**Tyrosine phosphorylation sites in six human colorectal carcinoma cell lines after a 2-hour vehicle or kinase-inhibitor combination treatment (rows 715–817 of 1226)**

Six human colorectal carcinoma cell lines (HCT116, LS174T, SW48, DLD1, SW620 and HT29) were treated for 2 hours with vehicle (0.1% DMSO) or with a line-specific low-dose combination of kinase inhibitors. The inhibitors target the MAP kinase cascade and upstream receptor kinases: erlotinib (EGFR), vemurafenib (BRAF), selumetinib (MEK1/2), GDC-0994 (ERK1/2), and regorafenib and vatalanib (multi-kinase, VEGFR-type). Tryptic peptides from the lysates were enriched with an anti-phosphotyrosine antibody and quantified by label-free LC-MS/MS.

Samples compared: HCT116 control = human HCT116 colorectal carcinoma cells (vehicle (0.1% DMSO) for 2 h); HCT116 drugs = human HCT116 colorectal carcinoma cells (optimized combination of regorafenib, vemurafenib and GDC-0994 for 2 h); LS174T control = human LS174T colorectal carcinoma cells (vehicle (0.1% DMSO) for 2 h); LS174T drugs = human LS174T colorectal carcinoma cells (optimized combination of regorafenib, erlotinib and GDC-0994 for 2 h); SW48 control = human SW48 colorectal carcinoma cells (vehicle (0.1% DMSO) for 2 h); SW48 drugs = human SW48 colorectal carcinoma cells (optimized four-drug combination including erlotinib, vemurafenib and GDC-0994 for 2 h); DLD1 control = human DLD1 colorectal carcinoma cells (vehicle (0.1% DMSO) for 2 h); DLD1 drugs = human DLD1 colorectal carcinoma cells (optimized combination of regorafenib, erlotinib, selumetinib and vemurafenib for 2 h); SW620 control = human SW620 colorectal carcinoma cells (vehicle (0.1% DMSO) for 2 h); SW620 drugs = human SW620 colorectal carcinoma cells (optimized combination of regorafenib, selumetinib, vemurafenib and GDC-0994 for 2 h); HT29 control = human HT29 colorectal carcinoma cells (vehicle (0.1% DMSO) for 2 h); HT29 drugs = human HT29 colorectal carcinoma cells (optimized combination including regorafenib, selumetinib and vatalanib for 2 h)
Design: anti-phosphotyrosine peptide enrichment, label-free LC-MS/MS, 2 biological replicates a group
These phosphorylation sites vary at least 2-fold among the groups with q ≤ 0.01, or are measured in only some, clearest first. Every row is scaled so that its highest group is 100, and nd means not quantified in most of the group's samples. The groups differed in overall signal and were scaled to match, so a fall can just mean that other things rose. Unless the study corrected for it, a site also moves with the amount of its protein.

Gene	Site	Accession	Protein name	HCT116 control	HCT116 drugs	LS174T control	LS174T drugs	SW48 control	SW48 drugs	DLD1 control	DLD1 drugs	SW620 control	SW620 drugs	HT29 control	HT29 drugs
ABL1/ABL2	Y393	P00519	Tyrosine-protein kinase ABL1	92	100	50	56	27	8	51	49	74	62	45	77
RBBP7	Y60	Q16576	Histone-binding protein RBBP7	93	100	16	18	59	73	15	nd	25	37	25	31
ARAP1	Y737	Q96P48	Arf-GAP with Rho-GAP domain, ANK repeat and PH domain-containing protein 1	29	19	27	27	23	24	46	29	21	12	43	100
FKBP4	Y220	Q02790	Peptidyl-prolyl cis-trans isomerase FKBP4	98	100	24	24	nd	nd	21	15	nd	nd	nd	15
DSC2	Y839	Q02487	Desmocollin-2	nd	7	82	100	35	24	19	23	nd	nd	nd	nd
DSP	S165 and/or S166 and/or T173	P15924	Desmoplakin	nd	nd	nd	100	nd	27	28	27	8	nd	nd	nd
LYN	Y265	P07948	Tyrosine-protein kinase Lyn	nd	nd	24	27	nd	nd	61	100	11	52	nd	nd
DNMBP	Y430	Q6XZF7	Dynamin-binding protein	100	30	7	17	9	10	15	18	14	9	nd	nd
INPPL1	Y886	O15357	Phosphatidylinositol 3,4,5-trisphosphate 5-phosphatase 2	29	21	68	63	54	85	100	86	24	23	89	28
CCT8	Y426	P50990	T-complex protein 1 subunit theta	83	75	30	27	nd	100	17	23	42	43	42	37
PAG1	Y317	Q9NWQ8	Phosphoprotein associated with glycosphingolipid-enriched microdomains 1	18	9	96	100	48	41	37	47	68	71	38	21
DSC2	Y853	Q02487	Desmocollin-2	11	9	100	69	68	86	nd	nd	nd	nd	nd	nd
TNIK	Y963	Q9UKE5	TRAF2 and NCK-interacting protein kinase	42	34	94	100	9	14	nd	nd	42	45	69	80
EPRS1	Y684	P07814	Bifunctional glutamate/proline--tRNA ligase	100	95	15	18	67	69	11	20	nd	nd	nd	nd
EPHB2	Y780	P29323	Ephrin type-B receptor 2	nd	nd	95	100	15	39	20	21	54	43	nd	nd
PKP4	Y1116	Q99569	Plakophilin-4	14	10	10	10	100	75	23	31	22	17	39	34
LRIG1	Y1054	Q96JA1	Leucine-rich repeats and immunoglobulin-like domains protein 1	nd	nd	15	12	11	15	nd	nd	84	100	27	34
CTNND1	Y321	O60716	Catenin delta-1	12	9	nd	nd	nd	nd	15	18	14	23	100	42
PIPSL/PIP5K1A/PIP5K1C	Y89	A2A3N6	Putative PIP5K1A and PSMD4-like protein	100	89	24	nd	51	43	nd	nd	12	nd	nd	nd
RPS9	Y96	P46781	Small ribosomal subunit protein uS4	56	55	15	23	100	98	20	25	36	49	49	45
LRP6	Y1515	O75581	Low-density lipoprotein receptor-related protein 6	nd	nd	39	34	17	21	34	nd	100	94	13	nd
CTNND1	Y335	O60716	Catenin delta-1	8	7	nd	nd	nd	nd	46	42	21	28	44	100
PDCD6IP	Y223	Q8WUM4	Programmed cell death 6-interacting protein	nd	nd	12	11	76	100	nd	nd	10	14	nd	nd
CDH3	Y701	P22223	Cadherin-3	100	65	nd	12	nd	nd	12	19	nd	nd	nd	nd
USP6NL	Y804	Q92738	USP6 N-terminal-like protein	7	8	9	nd	40	nd	74	92	48	nd	nd	100
PAK6	Y365	Q9NQU5	Serine/threonine-protein kinase PAK 6	9	nd	29	23	38	100	39	42	nd	nd	nd	nd
PAG1	Y359	Q9NWQ8	Phosphoprotein associated with glycosphingolipid-enriched microdomains 1	18	14	83	100	18	16	28	39	26	21	18	11
TPM3/TPM4	Y163	P06753	Tropomyosin alpha-3 chain	18	28	28	32	23	21	21	19	100	53	42	27
EIF3L	Y40	Q9Y262	Eukaryotic translation initiation factor 3 subunit L	93	100	33	35	38	39	29	28	39	58	24	22
PAK2	Y139	Q13177	Serine/threonine-protein kinase PAK 2	48	22	37	34	17	23	28	25	37	21	100	80
GTSF1	Y156	Q8WW33	Gametocyte-specific factor 1	75	100	25	29	nd	12	nd	nd	nd	nd	nd	nd
NOS3	Y1155	P29474	Nitric oxide synthase 3	83	100	27	27	23	22	9	11	nd	nd	nd	nd
DSP	Y1139	P15924	Desmoplakin	19	18	100	82	48	21	36	nd	90	90	nd	nd
EIF3E	Y401	P60228	Eukaryotic translation initiation factor 3 subunit E	100	81	25	26	17	nd	30	35	21	21	37	33
PKP4	S221 and/or Y224	Q99569	Plakophilin-4	9	nd	8	nd	63	100	11	nd	14	nd	24	39
ESYT1	Y822	Q9BSJ8	Extended synaptotagmin-1	16	23	22	23	92	100	13	18	23	36	20	22
CDK6	Y24	Q00534	Cyclin-dependent kinase 6	8	nd	20	10	nd	nd	nd	nd	100	10	nd	7
EPHB2	S776	P29323	Ephrin type-B receptor 2	nd	nd	51	nd	nd	9	7	nd	100	58	nd	nd
AFDN	Y1230	P55196	Afadin	15	12	100	69	69	97	64	54	55	18	81	91
PLIN3	Y46	O60664	Perilipin-3	82	100	8	21	32	35	53	46	41	47	23	19
PARD3B	S990	Q8TEW8	Partitioning defective 3 homolog B	nd	nd	94	47	100	56	16	19	nd	nd	nd	nd
EIF4A3	Y202	P38919	Eukaryotic initiation factor 4A-III	84	100	20	18	14	nd	nd	nd	38	11	19	nd
SPTBN1	Y1680	Q01082	Spectrin beta chain, non-erythrocytic 1	13	10	42	37	20	16	91	76	100	nd	56	57
WEE1	Y132	P30291	Wee1-like protein kinase	22	33	nd	nd	nd	10	62	100	10	17	17	14
OTUD6B	Y272	Q8N6M0	Deubiquitinase OTUD6B	65	100	19	22	14	15	34	35	nd	32	49	51
TNIK	Y499	Q9UKE5	TRAF2 and NCK-interacting protein kinase	27	28	100	93	16	63	20	10	80	72	61	91
OSBP	Y767	P22059	Oxysterol-binding protein 1	25	24	53	50	34	37	32	42	81	100	22	16
CDC5L	Y621	Q99459	Cell division cycle 5-like protein	85	100	29	25	27	26	42	35	22	17	29	26
DSP	S22 and/or Y28	P15924	Desmoplakin	nd	nd	65	100	nd	23	38	73	23	29	10	nd
CPNE1	Y386	Q99829	Copine-1	59	69	25	24	33	41	39	49	31	37	100	99
SPRED2	Y264	Q7Z698	Sprouty-related, EVH1 domain-containing protein 2	28	nd	14	9	31	nd	20	25	23	22	63	100
HNRNPUL2	Y706	Q1KMD3	Heterogeneous nuclear ribonucleoprotein U-like protein 2	15	26	24	33	62	33	14	12	77	100	23	21
MATR3	Y219	P43243	Matrin-3	16	19	38	42	26	nd	43	32	67	100	10	25
PALS1	Y243	Q8N3R9	Protein PALS1	24	18	nd	nd	58	39	100	100	91	54	31	38
KLC2	Y434	Q9H0B6	Kinesin light chain 2	23	22	53	44	37	28	100	91	46	23	33	22
YWHAE	Y131	P62258	14-3-3 protein epsilon	37	51	nd	nd	93	100	8	17	45	48	39	43
EML4	Y226	Q9HC35	Echinoderm microtubule-associated protein-like 4	100	94	41	27	54	55	16	16	nd	nd	33	36
TMEM106C	Y40	Q9BVX2	Transmembrane protein 106C	nd	nd	71	75	23	22	70	67	82	100	34	23
MPZL1	Y200	O95297	Myelin protein zero-like protein 1	15	14	52	56	99	59	33	35	83	100	49	73
ITGB4	Y1187	P16144	Integrin beta-4	nd	nd	14	18	15	15	10	14	21	34	100	nd
BCS1L	Y181	Q9Y276	Mitochondrial chaperone BCS1	49	71	33	22	22	28	39	49	86	80	88	100
MVB12B	Y292	Q9H7P6	Multivesicular body subunit 12B	nd	nd	17	14	65	100	nd	nd	nd	nd	nd	nd
ARHGAP5	Y1109	Q13017	Rho GTPase-activating protein 5	32	20	20	17	84	100	56	53	38	28	42	28
EPB41	Y660	P11171	Protein 4.1	10	8	25	18	59	50	19	20	72	49	57	100
EPHA2	Y960	P29317	Ephrin type-A receptor 2	29	17	35	32	56	75	23	19	20	19	100	46
CCDC50	Y77	Q8IVM0	Coiled-coil domain-containing protein 50	8	nd	nd	nd	nd	nd	77	100	13	nd	32	25
CLTC	Y1206	Q00610	Clathrin heavy chain 1	25	34	15	20	37	77	91	100	nd	nd	nd	7
ARAP2	Y77	Q8WZ64	Arf-GAP with Rho-GAP domain, ANK repeat and PH domain-containing protein 2	20	23	59	45	18	12	51	39	100	33	27	29
SEC16A	Y2193	O15027	Protein transport protein Sec16A	nd	12	41	52	40	51	56	100	15	20	nd	nd
SND1	Y109	Q7KZF4	Staphylococcal nuclease domain-containing protein 1	63	49	64	75	84	100	16	23	33	75	61	58
AHNAK	Y836	Q09666	Neuroblast differentiation-associated protein AHNAK	17	16	54	57	42	39	55	41	33	25	45	100
IFNGR1	Y304	P15260	Interferon gamma receptor 1	nd	13	22	25	27	28	88	100	35	50	88	13
GAB1	Y317	Q13480	GRB2-associated-binding protein 1	nd	nd	nd	nd	8	nd	13	nd	nd	nd	71	100
C11orf52	S74	Q96A22	Uncharacterized protein C11orf52	100	43	11	10	nd	nd	22	nd	35	26	nd	nd
EPB41L1	Y343	Q9H4G0	Band 4.1-like protein 1	35	18	53	56	100	64	91	82	27	22	64	40
PALS1	Y528	Q8N3R9	Protein PALS1	8	11	nd	nd	10	12	nd	nd	nd	nd	nd	100
CARS1	Y60	P49589	Cysteine--tRNA ligase, cytoplasmic	53	37	16	18	65	82	85	100	32	54	36	36
CPD	Y1376	O75976	Carboxypeptidase D	27	20	91	100	93	86	22	17	64	67	70	56
AHCY	Y193	P23526	Adenosylhomocysteinase	8	27	49	46	22	14	44	48	97	100	44	56
RASA3	Y66	Q14644	Ras GTPase-activating protein 3	nd	nd	nd	nd	11	nd	nd	nd	81	100	41	35
FUS	Y468	P35637	RNA-binding protein FUS	65	59	nd	91	64	62	100	31	72	99	17	12
PGAM1	Y26	P18669	Phosphoglycerate mutase 1	100	81	39	36	77	94	29	31	30	30	22	23
SLC9A1	Y683	P19634	Sodium/hydrogen exchanger 1	25	12	74	78	91	100	68	75	28	35	54	38
ARHGEF5	Y1370	Q12774	Rho guanine nucleotide exchange factor 5	nd	nd	16	14	100	89	nd	nd	nd	nd	8	nd
ABI2	Y213	Q9NYB9	Abl interactor 2	100	93	9	11	23	29	43	34	20	16	39	39
NMD3	Y236	Q96D46	60S ribosomal export protein NMD3	nd	100	33	nd	16	19	68	45	9	11	nd	nd
SOCS6	Y358	O14544	Suppressor of cytokine signaling 6	52	46	71	97	60	100	35	53	24	22	85	80
YLPM1	Y1312	P49750	YLP motif-containing protein 1	23	19	30	32	41	44	20	15	63	100	21	20
COL17A1	Y64	Q9UMD9	Collagen alpha-1(XVII) chain	nd	nd	11	10	100	34	nd	nd	nd	nd	17	27
PPIB	Y133	P23284	Peptidyl-prolyl cis-trans isomerase B	31	33	12	11	76	100	nd	nd	nd	14	nd	nd
KIAA1217	Y1194	Q5T5P2	Sickle tail protein homolog	27	15	36	47	78	67	100	76	31	44	33	40
POF1B	Y166	Q8WVV4	Protein POF1B	nd	nd	nd	nd	48	49	13	nd	100	70	40	46
LAMTOR1	Y81	Q6IAA8	Ragulator complex protein LAMTOR1	nd	nd	20	19	nd	nd	nd	nd	60	100	42	36
ZNF609	Y796	O15014	Zinc finger protein 609	81	100	22	24	68	59	27	25	30	32	23	19
CD2AP	Y548	Q9Y5K6	CD2-associated protein	9	nd	74	61	100	nd	96	89	62	60	82	95
NUCB1	Y179	Q02818	Nucleobindin-1	nd	nd	68	69	nd	nd	13	16	nd	nd	72	100
ARHGAP26	Y371	Q9UNA1	Rho GTPase-activating protein 26	31	16	56	81	28	nd	41	36	70	100	27	8
EWSR1	Y278	Q01844	RNA-binding protein EWS	24	27	22	19	16	21	100	22	50	15	11	13
PCM1	Y965	Q15154	Pericentriolar material 1 protein	64	55	44	41	41	45	75	100	19	20	17	nd
OCLN	Y287	Q16625	Occludin	14	14	47	53	100	92	47	81	48	51	36	35
PPP1CB	Y306	P62140	Serine/threonine-protein phosphatase PP1-beta catalytic subunit	47	45	75	78	52	44	100	87	87	54	24	33
MGST3	Y40	O14880	Glutathione S-transferase 3, mitochondrial	17	10	9	10	16	28	68	100	nd	10	nd	nd
AFDN	Y253	P55196	Afadin	nd	nd	100	43	32	62	35	20	65	12	17	nd